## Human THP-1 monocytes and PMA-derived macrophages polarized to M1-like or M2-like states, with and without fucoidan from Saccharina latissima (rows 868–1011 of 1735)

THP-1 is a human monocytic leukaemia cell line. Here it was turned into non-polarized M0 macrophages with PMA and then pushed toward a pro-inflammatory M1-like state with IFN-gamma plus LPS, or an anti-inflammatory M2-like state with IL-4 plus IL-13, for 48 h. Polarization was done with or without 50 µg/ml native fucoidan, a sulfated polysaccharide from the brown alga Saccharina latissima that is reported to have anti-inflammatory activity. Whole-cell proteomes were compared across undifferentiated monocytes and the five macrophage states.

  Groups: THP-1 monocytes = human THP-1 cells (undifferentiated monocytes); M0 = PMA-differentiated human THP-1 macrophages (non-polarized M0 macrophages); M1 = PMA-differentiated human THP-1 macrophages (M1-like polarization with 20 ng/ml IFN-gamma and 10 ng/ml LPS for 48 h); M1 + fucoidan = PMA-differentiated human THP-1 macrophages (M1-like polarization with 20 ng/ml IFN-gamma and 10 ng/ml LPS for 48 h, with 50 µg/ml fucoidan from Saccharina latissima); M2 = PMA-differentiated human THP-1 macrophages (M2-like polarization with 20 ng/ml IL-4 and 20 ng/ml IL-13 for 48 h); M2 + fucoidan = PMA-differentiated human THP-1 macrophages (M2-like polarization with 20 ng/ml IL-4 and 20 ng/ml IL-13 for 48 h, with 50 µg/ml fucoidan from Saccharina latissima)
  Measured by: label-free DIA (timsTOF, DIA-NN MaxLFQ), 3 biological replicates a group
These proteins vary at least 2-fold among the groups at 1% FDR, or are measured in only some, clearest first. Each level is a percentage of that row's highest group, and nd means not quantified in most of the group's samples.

  Epoxide hydrolase 1 (EPHX1) — THP-1 monocytes = 39, M0 = 99, M1 = 100, M1 + fucoidan = 86, M2 = 84, M2 + fucoidan = 77
  Sulfhydryl oxidase 1 (QSOX1) — THP-1 monocytes = 48, M0 = 46, M1 = 34, M1 + fucoidan = 52, M2 = 92, M2 + fucoidan = 100
  Rho GTPase-activating protein 17 (ARHGAP17) — THP-1 monocytes = 100, M0 = 44, M1 = 54, M1 + fucoidan = 52, M2 = 41, M2 + fucoidan = 45
  UPF0598 protein C8orf82 (C8orf82) — THP-1 monocytes = 44, M0 = 93, M1 = 100, M1 + fucoidan = 91, M2 = 83, M2 + fucoidan = 76
  Adipocyte plasma membrane-associated protein (APMAP) — THP-1 monocytes = 48, M0 = 100, M1 = 94, M1 + fucoidan = 89, M2 = 91, M2 + fucoidan = 97
  E3 ubiquitin-protein ligase MYCBP2 (MYCBP2) — THP-1 monocytes = 100, M0 = 51, M1 = 53, M1 + fucoidan = 51, M2 = 49, M2 + fucoidan = 49
  Rho guanine nucleotide exchange factor 18 (ARHGEF18) — THP-1 monocytes = 100, M0 = 34, M1 = 48, M1 + fucoidan = 41, M2 = 43, M2 + fucoidan = 44
  High mobility group protein B2 (HMGB2) — THP-1 monocytes = 100, M0 = 56, M1 = 41, M1 + fucoidan = 40, M2 = 46, M2 + fucoidan = 45
  Chromatin accessibility complex protein 1 (CHRAC1) — THP-1 monocytes = 100, M0 = 33, M1 = 51, M1 + fucoidan = 54, M2 = 40, M2 + fucoidan = 42
  Deoxyhypusine synthase (DHPS) — THP-1 monocytes = 100, M0 = 45, M1 = 37, M1 + fucoidan = 28, M2 = 36, M2 + fucoidan = 37
  Transmembrane emp24 domain-containing protein 7 (TMED7) — THP-1 monocytes = 32, M0 = 91, M1 = 69, M1 + fucoidan = 100, M2 = 84, M2 + fucoidan = 80
  Nicastrin (NCSTN) — THP-1 monocytes = 44, M0 = 99, M1 = 100, M1 + fucoidan = 93, M2 = 95, M2 + fucoidan = 100
  Polycomb protein SUZ12 (SUZ12) — THP-1 monocytes = 100, M0 = 45, M1 = 47, M1 + fucoidan = 43, M2 = 42, M2 + fucoidan = 40
  DNA-binding protein Ikaros (IKZF1) — THP-1 monocytes = 100, M0 = 43, M1 = 37, M1 + fucoidan = 47, M2 = 42, M2 + fucoidan = 40
  Transmembrane protein 33 (TMEM33) — THP-1 monocytes = 35, M0 = 90, M1 = 100, M1 + fucoidan = 76, M2 = 75, M2 + fucoidan = 76
  V-type proton ATPase subunit E 1 (ATP6V1E1) — THP-1 monocytes = 42, M0 = 88, M1 = 83, M1 + fucoidan = 80, M2 = 92, M2 + fucoidan = 100
  Endoplasmic reticulum resident protein 44 (ERP44) — THP-1 monocytes = 47, M0 = 92, M1 = 100, M1 + fucoidan = 92, M2 = 86, M2 + fucoidan = 86
  Nischarin (NISCH) — THP-1 monocytes = 44, M0 = 97, M1 = 100, M1 + fucoidan = 92, M2 = 92, M2 + fucoidan = 99
  Endoplasmic reticulum-Golgi intermediate compartment protein 3 (ERGIC3) — THP-1 monocytes = 45, M0 = 100, M1 = 82, M1 + fucoidan = 85, M2 = 93, M2 + fucoidan = 89
  Unconventional myosin-XVIIIa (MYO18A) — THP-1 monocytes = 100, M0 = 50, M1 = 46, M1 + fucoidan = 51, M2 = 55, M2 + fucoidan = 57
  Protein mono-ADP-ribosyltransferase PARP12 (PARP12) — THP-1 monocytes = 33, M0 = 54, M1 = 100, M1 + fucoidan = 81, M2 = 53, M2 + fucoidan = 55
  Nuclear autoantigen Sp-100 (SP100) — THP-1 monocytes = 55, M0 = 59, M1 = 100, M1 + fucoidan = 75, M2 = 39, M2 + fucoidan = 43
  Tumor protein D54 (TPD52L2) — THP-1 monocytes = 46, M0 = 100, M1 = 84, M1 + fucoidan = 82, M2 = 88, M2 + fucoidan = 91
  Succinate--CoA ligase [GDP-forming] subunit beta, mitochondrial (SUCLG2) — THP-1 monocytes = 43, M0 = 86, M1 = 100, M1 + fucoidan = 91, M2 = 81, M2 + fucoidan = 87
  MOB kinase activator 3A (MOB3A) — THP-1 monocytes = 100, M0 = 42, M1 = 36, M1 + fucoidan = 37, M2 = 36, M2 + fucoidan = 39
  Protein RER1 (RER1) — THP-1 monocytes = 32, M0 = 82, M1 = 100, M1 + fucoidan = 88, M2 = 84, M2 + fucoidan = 70
  Oxysterol-binding protein-related protein 11 (OSBPL11) — THP-1 monocytes = 35, M0 = 98, M1 = 99, M1 + fucoidan = 91, M2 = 98, M2 + fucoidan = 100
  Fibronectin type-III domain-containing protein 3A (FNDC3A) — THP-1 monocytes = 46, M0 = 87, M1 = 100, M1 + fucoidan = 95, M2 = 62, M2 + fucoidan = 61
  AMP deaminase 2 (AMPD2) — THP-1 monocytes = 48, M0 = 76, M1 = 61, M1 + fucoidan = 66, M2 = 100, M2 + fucoidan = 100
  Mitochondrial fission process protein 1 (MTFP1) — THP-1 monocytes = 25, M0 = 80, M1 = 59, M1 + fucoidan = 73, M2 = 100, M2 + fucoidan = 75
  Chloride intracellular channel protein 4 (CLIC4) — THP-1 monocytes = 100, M0 = 53, M1 = 56, M1 + fucoidan = 48, M2 = 49, M2 + fucoidan = 53
  NudC domain-containing protein 3 (NUDCD3) — THP-1 monocytes = 100, M0 = 39, M1 = 52, M1 + fucoidan = 46, M2 = 51, M2 + fucoidan = 52
  6-phosphofructo-2-kinase/fructose-2,6-bisphosphatase 4 (PFKFB4) — THP-1 monocytes = 33, M0 = 100, M1 = 93, M1 + fucoidan = 100, M2 = 100, M2 + fucoidan = 89
  Sterile alpha motif domain-containing protein 9-like (SAMD9L) — THP-1 monocytes = 27, M0 = nd, M1 = 100, M1 + fucoidan = 73, M2 = nd, M2 + fucoidan = nd
  Ribosome biogenesis protein BOP1 (BOP1) — THP-1 monocytes = 100, M0 = 49, M1 = 48, M1 + fucoidan = 46, M2 = 50, M2 + fucoidan = 50
  6-phosphogluconate dehydrogenase, decarboxylating (PGD) — THP-1 monocytes = 42, M0 = 90, M1 = 79, M1 + fucoidan = 76, M2 = 89, M2 + fucoidan = 100
  Pogo transposable element with ZNF domain (POGZ) — THP-1 monocytes = 100, M0 = 55, M1 = 51, M1 + fucoidan = 55, M2 = 47, M2 + fucoidan = 45
  Endophilin-B1 (SH3GLB1) — THP-1 monocytes = 48, M0 = 95, M1 = 100, M1 + fucoidan = 95, M2 = 89, M2 + fucoidan = 92
  Ras-related protein Rab-1A (RAB1A) — THP-1 monocytes = 48, M0 = 98, M1 = 98, M1 + fucoidan = 100, M2 = 98, M2 + fucoidan = 95
  Beta-galactosidase (GLB1) — THP-1 monocytes = 48, M0 = 94, M1 = 87, M1 + fucoidan = 100, M2 = 89, M2 + fucoidan = 90
  DmX-like protein 2 (DMXL2) — THP-1 monocytes = 44, M0 = 78, M1 = 100, M1 + fucoidan = 100, M2 = 65, M2 + fucoidan = 68
  Type-1 angiotensin II receptor-associated protein (AGTRAP) — THP-1 monocytes = 100, M0 = 53, M1 = 45, M1 + fucoidan = 51, M2 = 44, M2 + fucoidan = 35
  CDK5 regulatory subunit-associated protein 3 (CDK5RAP3) — THP-1 monocytes = 41, M0 = 81, M1 = 100, M1 + fucoidan = 86, M2 = 76, M2 + fucoidan = 74
  Ribosome-binding protein 1 (RRBP1) — THP-1 monocytes = 47, M0 = 74, M1 = 100, M1 + fucoidan = 97, M2 = 87, M2 + fucoidan = 90
  Nicotinamide/nicotinic acid mononucleotide adenylyltransferase 1 (NMNAT1) — THP-1 monocytes = 41, M0 = 94, M1 = 90, M1 + fucoidan = 100, M2 = 87, M2 + fucoidan = 82
  Craniofacial development protein 1 (CFDP1) — THP-1 monocytes = 100, M0 = 38, M1 = 42, M1 + fucoidan = 48, M2 = 46, M2 + fucoidan = 47
  Cytohesin-4 (CYTH4) — THP-1 monocytes = 41, M0 = 96, M1 = 100, M1 + fucoidan = 98, M2 = 87, M2 + fucoidan = 92
  Mitochondrial import inner membrane translocase subunit Tim10 B (TIMM10B) — THP-1 monocytes = 27, M0 = 56, M1 = 55, M1 + fucoidan = 72, M2 = 100, M2 + fucoidan = 74
  Non-receptor tyrosine-protein kinase TYK2 (TYK2) — THP-1 monocytes = 44, M0 = 88, M1 = 93, M1 + fucoidan = 100, M2 = 73, M2 + fucoidan = 87
  Pyruvate dehydrogenase E1 component subunit alpha, somatic form, mitochondrial (PDHA1) — THP-1 monocytes = 47, M0 = 96, M1 = 97, M1 + fucoidan = 99, M2 = 100, M2 + fucoidan = 97
  3-hydroxyisobutyrate dehydrogenase, mitochondrial (HIBADH) — THP-1 monocytes = 44, M0 = 98, M1 = 90, M1 + fucoidan = 88, M2 = 100, M2 + fucoidan = 87
  Protein transport protein Sec24D (SEC24D) — THP-1 monocytes = 100, M0 = 49, M1 = 60, M1 + fucoidan = 51, M2 = 48, M2 + fucoidan = 55
  Hypoxanthine-guanine phosphoribosyltransferase (HPRT1) — THP-1 monocytes = 100, M0 = 59, M1 = 44, M1 + fucoidan = 44, M2 = 55, M2 + fucoidan = 55
  5'-nucleotidase domain-containing protein 3 (NT5DC3) — THP-1 monocytes = 100, M0 = 48, M1 = 35, M1 + fucoidan = 40, M2 = 38, M2 + fucoidan = 37
  Tropomyosin alpha-4 chain (TPM4) — THP-1 monocytes = 38, M0 = 85, M1 = 81, M1 + fucoidan = 87, M2 = 91, M2 + fucoidan = 100
  Signal peptidase complex catalytic subunit SEC11A (SEC11A) — THP-1 monocytes = 46, M0 = 100, M1 = 93, M1 + fucoidan = 92, M2 = 92, M2 + fucoidan = 89
  Solute carrier family 49 member 4 (SLC49A4) — THP-1 monocytes = 25, M0 = 96, M1 = 90, M1 + fucoidan = 100, M2 = 83, M2 + fucoidan = 85
  Platelet-activating factor acetylhydrolase IB subunit alpha1 (PAFAH1B3) — THP-1 monocytes = 100, M0 = 46, M1 = 45, M1 + fucoidan = 43, M2 = 44, M2 + fucoidan = 45
  E3 ubiquitin-protein ligase DTX3L (DTX3L) — THP-1 monocytes = 32, M0 = 36, M1 = 100, M1 + fucoidan = 86, M2 = 33, M2 + fucoidan = 32
  Tubulin-specific chaperone C (TBCC) — THP-1 monocytes = 100, M0 = 47, M1 = 43, M1 + fucoidan = 45, M2 = 45, M2 + fucoidan = 51
  Insulin receptor (INSR) — THP-1 monocytes = 100, M0 = 44, M1 = 41, M1 + fucoidan = 41, M2 = 43, M2 + fucoidan = 41
  Nardilysin (NRDC) — THP-1 monocytes = 100, M0 = 58, M1 = 49, M1 + fucoidan = 48, M2 = 60, M2 + fucoidan = 63
  Solute carrier family 2, facilitated glucose transporter member 5 (SLC2A5) — THP-1 monocytes = 100, M0 = 49, M1 = 69, M1 + fucoidan = 61, M2 = 32, M2 + fucoidan = 41
  Peptidyl-prolyl cis-trans isomerase C (PPIC) — THP-1 monocytes = 29, M0 = 83, M1 = 79, M1 + fucoidan = 85, M2 = 93, M2 + fucoidan = 100
  Transmembrane protein 11, mitochondrial (TMEM11) — THP-1 monocytes = 37, M0 = 95, M1 = 88, M1 + fucoidan = 100, M2 = 73, M2 + fucoidan = 88
  ATP-dependent RNA helicase DDX24 (DDX24) — THP-1 monocytes = 100, M0 = 44, M1 = 57, M1 + fucoidan = 51, M2 = 51, M2 + fucoidan = 48
  CTP synthase 2 (CTPS2) — THP-1 monocytes = 100, M0 = 49, M1 = 42, M1 + fucoidan = 42, M2 = 42, M2 + fucoidan = 46
  High affinity copper uptake protein 1 (SLC31A1) — THP-1 monocytes = 17, M0 = 93, M1 = 100, M1 + fucoidan = 94, M2 = 58, M2 + fucoidan = 66
  Metaxin-2 (MTX2) — THP-1 monocytes = 37, M0 = 100, M1 = 79, M1 + fucoidan = 90, M2 = 73, M2 + fucoidan = 89
  Zinc finger FYVE domain-containing protein 26 (ZFYVE26) — THP-1 monocytes = 29, M0 = 91, M1 = 100, M1 + fucoidan = 91, M2 = 55, M2 + fucoidan = 70
  NEDD8 ultimate buster 1 (NUB1) — THP-1 monocytes = 62, M0 = 44, M1 = 100, M1 + fucoidan = 79, M2 = 41, M2 + fucoidan = 45
  Heat shock protein 105 kDa (HSPH1) — THP-1 monocytes = 100, M0 = 55, M1 = 48, M1 + fucoidan = 52, M2 = 76, M2 + fucoidan = 77
  NADH dehydrogenase [ubiquinone] 1 alpha subcomplex subunit 11 (NDUFA11) — THP-1 monocytes = 34, M0 = 97, M1 = 95, M1 + fucoidan = 100, M2 = 92, M2 + fucoidan = 92
  Alpha-1-acid glycoprotein 1 (ORM1) — THP-1 monocytes = 17, M0 = 9, M1 = 9, M1 + fucoidan = 100, M2 = nd, M2 + fucoidan = nd
  Tyrosine-protein kinase SYK (SYK) — THP-1 monocytes = 100, M0 = 53, M1 = 51, M1 + fucoidan = 55, M2 = 48, M2 + fucoidan = 50
  Thymidine kinase, cytosolic (TK1) — THP-1 monocytes = 100, M0 = nd, M1 = nd, M1 + fucoidan = 27, M2 = 27, M2 + fucoidan = 16
  Sodium/hydrogen exchanger 6 (SLC9A6) — THP-1 monocytes = 25, M0 = 89, M1 = 77, M1 + fucoidan = 100, M2 = 75, M2 + fucoidan = 91
  Pterin-4-alpha-carbinolamine dehydratase 2 (PCBD2) — THP-1 monocytes = 42, M0 = 94, M1 = 99, M1 + fucoidan = 90, M2 = 100, M2 + fucoidan = 92
  Probable ATP-dependent RNA helicase DDX20 (DDX20) — THP-1 monocytes = 100, M0 = 48, M1 = 39, M1 + fucoidan = 47, M2 = 52, M2 + fucoidan = 51
  Prenylcysteine oxidase 1-like (PCYOX1L) — THP-1 monocytes = 44, M0 = 100, M1 = 86, M1 + fucoidan = 84, M2 = 93, M2 + fucoidan = 80
  Mitogen-activated protein kinase 1 (MAPK1) — THP-1 monocytes = 47, M0 = 74, M1 = 62, M1 + fucoidan = 63, M2 = 96, M2 + fucoidan = 100
  DDRGK domain-containing protein 1 (DDRGK1) — THP-1 monocytes = 44, M0 = 98, M1 = 100, M1 + fucoidan = 99, M2 = 87, M2 + fucoidan = 86
  Choline transporter-like protein 1 (SLC44A1) — THP-1 monocytes = 100, M0 = 32, M1 = 38, M1 + fucoidan = 35, M2 = 32, M2 + fucoidan = 27
  Probable ATP-dependent RNA helicase DDX56 (DDX56) — THP-1 monocytes = 100, M0 = 46, M1 = 49, M1 + fucoidan = 53, M2 = 54, M2 + fucoidan = 53
  Myelin basic protein (MBP) — THP-1 monocytes = 39, M0 = 77, M1 = 100, M1 + fucoidan = 90, M2 = 74, M2 + fucoidan = 74
  Proteasome assembly chaperone 1 (PSMG1) — THP-1 monocytes = 100, M0 = 47, M1 = 45, M1 + fucoidan = 45, M2 = 49, M2 + fucoidan = 54
  Inositol 1,4,5-trisphosphate-gated calcium channel ITPR1 (ITPR1) — THP-1 monocytes = 49, M0 = 100, M1 = 93, M1 + fucoidan = 93, M2 = 78, M2 + fucoidan = 71
  Glutathione S-transferase 3, mitochondrial (MGST3) — THP-1 monocytes = 21, M0 = 84, M1 = 69, M1 + fucoidan = 75, M2 = 96, M2 + fucoidan = 100
  Zinc finger E-box-binding homeobox 2 (ZEB2) — THP-1 monocytes = 100, M0 = 49, M1 = 62, M1 + fucoidan = 71, M2 = 46, M2 + fucoidan = 47
  Twinfilin-1 (TWF1) — THP-1 monocytes = 46, M0 = 88, M1 = 100, M1 + fucoidan = 86, M2 = 94, M2 + fucoidan = 92
  E3 ubiquitin-protein ligase UHRF2 (UHRF2) — THP-1 monocytes = 100, M0 = 40, M1 = 33, M1 + fucoidan = 40, M2 = 39, M2 + fucoidan = 32
  Glutathione S-transferase omega-1 (GSTO1) — THP-1 monocytes = 28, M0 = 100, M1 = 78, M1 + fucoidan = 74, M2 = 83, M2 + fucoidan = 84
  Zinc transporter ZIP11 (SLC39A11) — THP-1 monocytes = 33, M0 = 100, M1 = 99, M1 + fucoidan = 75, M2 = 94, M2 + fucoidan = 100
  B-cell receptor-associated protein 29 (BCAP29) — THP-1 monocytes = 41, M0 = 97, M1 = 91, M1 + fucoidan = 97, M2 = 100, M2 + fucoidan = 94
  Inositol 1,4,5-triphosphate receptor associated 2 (IRAG2) — THP-1 monocytes = 100, M0 = 41, M1 = 50, M1 + fucoidan = 50, M2 = 38, M2 + fucoidan = 38
  Cdc42-interacting protein 4 (TRIP10) — THP-1 monocytes = 46, M0 = 100, M1 = 76, M1 + fucoidan = 87, M2 = 87, M2 + fucoidan = 90
  Transient receptor potential cation channel subfamily V member 2 (TRPV2) — THP-1 monocytes = 39, M0 = 95, M1 = 92, M1 + fucoidan = 100, M2 = 87, M2 + fucoidan = 91
  Zinc finger CCCH-type antiviral protein 1-like (ZC3HAV1L) — THP-1 monocytes = 100, M0 = 47, M1 = 45, M1 + fucoidan = 42, M2 = 59, M2 + fucoidan = 63
  Cohesin subunit SA-2 (STAG2) — THP-1 monocytes = 100, M0 = 55, M1 = 58, M1 + fucoidan = 60, M2 = 48, M2 + fucoidan = 49
  Protein RCC2 (RCC2) — THP-1 monocytes = 100, M0 = 40, M1 = 39, M1 + fucoidan = 45, M2 = 44, M2 + fucoidan = 44
  Probable ATP-dependent RNA helicase DDX47 (DDX47) — THP-1 monocytes = 100, M0 = 45, M1 = 48, M1 + fucoidan = 55, M2 = 51, M2 + fucoidan = 55
  Thromboxane-A synthase (TBXAS1) — THP-1 monocytes = 25, M0 = 97, M1 = 73, M1 + fucoidan = 96, M2 = 86, M2 + fucoidan = 100
  Gem-associated protein 5 (GEMIN5) — THP-1 monocytes = 100, M0 = 52, M1 = 44, M1 + fucoidan = 48, M2 = 55, M2 + fucoidan = 53
  Transmembrane emp24 domain-containing protein 5 (TMED5) — THP-1 monocytes = 31, M0 = 100, M1 = 89, M1 + fucoidan = 84, M2 = 76, M2 + fucoidan = 77
  Core histone macro-H2A.2 (MACROH2A2) — THP-1 monocytes = 40, M0 = 100, M1 = 76, M1 + fucoidan = 75, M2 = 96, M2 + fucoidan = 83
  Membrane-associated progesterone receptor component 2 (PGRMC2) — THP-1 monocytes = 49, M0 = 96, M1 = 86, M1 + fucoidan = 90, M2 = 100, M2 + fucoidan = 98
  Mitochondrial Rho GTPase 2 (RHOT2) — THP-1 monocytes = 44, M0 = 89, M1 = 99, M1 + fucoidan = 100, M2 = 96, M2 + fucoidan = 93
  Thrombospondin-4 (THBS4) — THP-1 monocytes = 28, M0 = 95, M1 = 100, M1 + fucoidan = 99, M2 = 97, M2 + fucoidan = 93
  Tubulin-specific chaperone E (TBCE) — THP-1 monocytes = 100, M0 = 50, M1 = 44, M1 + fucoidan = 52, M2 = 51, M2 + fucoidan = 52
  Vacuolar protein sorting-associated protein 16 homolog (VPS16) — THP-1 monocytes = 49, M0 = 95, M1 = 93, M1 + fucoidan = 97, M2 = 99, M2 + fucoidan = 100
  Cysteine and histidine-rich domain-containing protein 1 (CHORDC1) — THP-1 monocytes = 100, M0 = 54, M1 = 44, M1 + fucoidan = 50, M2 = 64, M2 + fucoidan = 64
  Solute carrier family 35 member F6 (SLC35F6) — THP-1 monocytes = 22, M0 = 80, M1 = 100, M1 + fucoidan = 100, M2 = 60, M2 + fucoidan = 87
  Succinate--CoA ligase [ADP/GDP-forming] subunit alpha, mitochondrial (SUCLG1) — THP-1 monocytes = 48, M0 = 90, M1 = 100, M1 + fucoidan = 98, M2 = 92, M2 + fucoidan = 86
  Adenylosuccinate lyase (ADSL) — THP-1 monocytes = 100, M0 = 54, M1 = 47, M1 + fucoidan = 47, M2 = 57, M2 + fucoidan = 59
  Endoplasmic reticulum-Golgi intermediate compartment protein 2 (ERGIC2) — THP-1 monocytes = 40, M0 = 95, M1 = 73, M1 + fucoidan = 90, M2 = 100, M2 + fucoidan = 92
  BLOC-1-related complex subunit 5 (BORCS5) — THP-1 monocytes = 49, M0 = 95, M1 = 95, M1 + fucoidan = 98, M2 = 97, M2 + fucoidan = 100
  Receptor-type tyrosine-protein phosphatase C (PTPRC) — THP-1 monocytes = 49, M0 = 90, M1 = 100, M1 + fucoidan = 96, M2 = 70, M2 + fucoidan = 77
  NADH dehydrogenase [ubiquinone] 1 beta subcomplex subunit 3 (NDUFB3) — THP-1 monocytes = 41, M0 = 100, M1 = 95, M1 + fucoidan = 97, M2 = 77, M2 + fucoidan = 97
  Paired amphipathic helix protein Sin3a (SIN3A) — THP-1 monocytes = 100, M0 = 45, M1 = 48, M1 + fucoidan = 45, M2 = 46, M2 + fucoidan = 43
  ATP-dependent RNA helicase SUPV3L1, mitochondrial (SUPV3L1) — THP-1 monocytes = 49, M0 = 100, M1 = 95, M1 + fucoidan = 91, M2 = 92, M2 + fucoidan = 87
  Pleckstrin homology domain-containing family F member 1 (PLEKHF1) — THP-1 monocytes = 38, M0 = 67, M1 = 54, M1 + fucoidan = 65, M2 = 100, M2 + fucoidan = 90
  Serine hydroxymethyltransferase, cytosolic (SHMT1) — THP-1 monocytes = 41, M0 = 100, M1 = 62, M1 + fucoidan = 70, M2 = 67, M2 + fucoidan = 72
  Non-structural maintenance of chromosomes element 3 homolog (NSMCE3) — THP-1 monocytes = 100, M0 = 45, M1 = nd, M1 + fucoidan = 41, M2 = 35, M2 + fucoidan = 31
  Chromobox protein homolog 5 (CBX5) — THP-1 monocytes = 100, M0 = 55, M1 = 45, M1 + fucoidan = 56, M2 = 56, M2 + fucoidan = 56
  Guanine nucleotide-binding protein-like 3 (GNL3) — THP-1 monocytes = 100, M0 = 49, M1 = 42, M1 + fucoidan = 44, M2 = 52, M2 + fucoidan = 53
  Glycerol-3-phosphate dehydrogenase, mitochondrial (GPD2) — THP-1 monocytes = 49, M0 = 100, M1 = 90, M1 + fucoidan = 89, M2 = 82, M2 + fucoidan = 77
  Lactoylglutathione lyase (GLO1) — THP-1 monocytes = 100, M0 = 60, M1 = 49, M1 + fucoidan = 49, M2 = 58, M2 + fucoidan = 60
  Mitochondrial import inner membrane translocase subunit Tim21 (TIMM21) — THP-1 monocytes = 43, M0 = 97, M1 = 90, M1 + fucoidan = 100, M2 = 97, M2 + fucoidan = 91
  Interferon-induced 35 kDa protein (IFI35) — THP-1 monocytes = 47, M0 = 52, M1 = 100, M1 + fucoidan = 86, M2 = 51, M2 + fucoidan = 53
  Ganglioside-induced differentiation-associated protein 2 (GDAP2) — THP-1 monocytes = 47, M0 = 90, M1 = 100, M1 + fucoidan = 94, M2 = 74, M2 + fucoidan = 78
  Endoplasmic reticulum membrane protein complex subunit 7 (EMC7) — THP-1 monocytes = 46, M0 = 100, M1 = 89, M1 + fucoidan = 93, M2 = 99, M2 + fucoidan = 100
  Fructose-2,6-bisphosphatase TIGAR (TIGAR) — THP-1 monocytes = 38, M0 = 78, M1 = 65, M1 + fucoidan = 71, M2 = 81, M2 + fucoidan = 100
  Plasma membrane calcium-transporting ATPase 1 (ATP2B1) — THP-1 monocytes = 47, M0 = 100, M1 = 86, M1 + fucoidan = 94, M2 = 84, M2 + fucoidan = 87
  Aurora kinase A (AURKA) — THP-1 monocytes = 100, M0 = nd, M1 = nd, M1 + fucoidan = nd, M2 = nd, M2 + fucoidan = 22
  Mitochondrial import inner membrane translocase subunit Tim22 (TIMM22) — THP-1 monocytes = 39, M0 = 91, M1 = 82, M1 + fucoidan = 100, M2 = 86, M2 + fucoidan = 79
  Activity-dependent neuroprotector homeobox protein (ADNP) — THP-1 monocytes = 100, M0 = 46, M1 = 47, M1 + fucoidan = 49, M2 = 48, M2 + fucoidan = 45
  Histone-binding protein RBBP4 (RBBP4) — THP-1 monocytes = 100, M0 = 53, M1 = 46, M1 + fucoidan = 45, M2 = 51, M2 + fucoidan = 53
  Alpha-methylacyl-CoA racemase (AMACR) — THP-1 monocytes = 33, M0 = 100, M1 = 83, M1 + fucoidan = 75, M2 = 74, M2 + fucoidan = 61
  MICOS complex subunit MIC25 (CHCHD6) — THP-1 monocytes = 28, M0 = 98, M1 = 91, M1 + fucoidan = 79, M2 = 100, M2 + fucoidan = 82
  Malonate--CoA ligase ACSF3, mitochondrial (ACSF3) — THP-1 monocytes = 47, M0 = 83, M1 = 99, M1 + fucoidan = 100, M2 = 79, M2 + fucoidan = 72
  Ras-related protein Ral-B (RALB) — THP-1 monocytes = 43, M0 = 77, M1 = 100, M1 + fucoidan = 69, M2 = 72, M2 + fucoidan = 71
  NADH-ubiquinone oxidoreductase chain 5 (MT-ND5) — THP-1 monocytes = 27, M0 = 100, M1 = 82, M1 + fucoidan = 91, M2 = 84, M2 + fucoidan = 84
  Ferroptosis suppressor protein 1 (AIFM2) — THP-1 monocytes = 30, M0 = 100, M1 = 89, M1 + fucoidan = 87, M2 = 83, M2 + fucoidan = 92
  Dolichyl-diphosphooligosaccharide--protein glycosyltransferase subunit 1 (RPN1) — THP-1 monocytes = 48, M0 = 94, M1 = 83, M1 + fucoidan = 95, M2 = 100, M2 + fucoidan = 93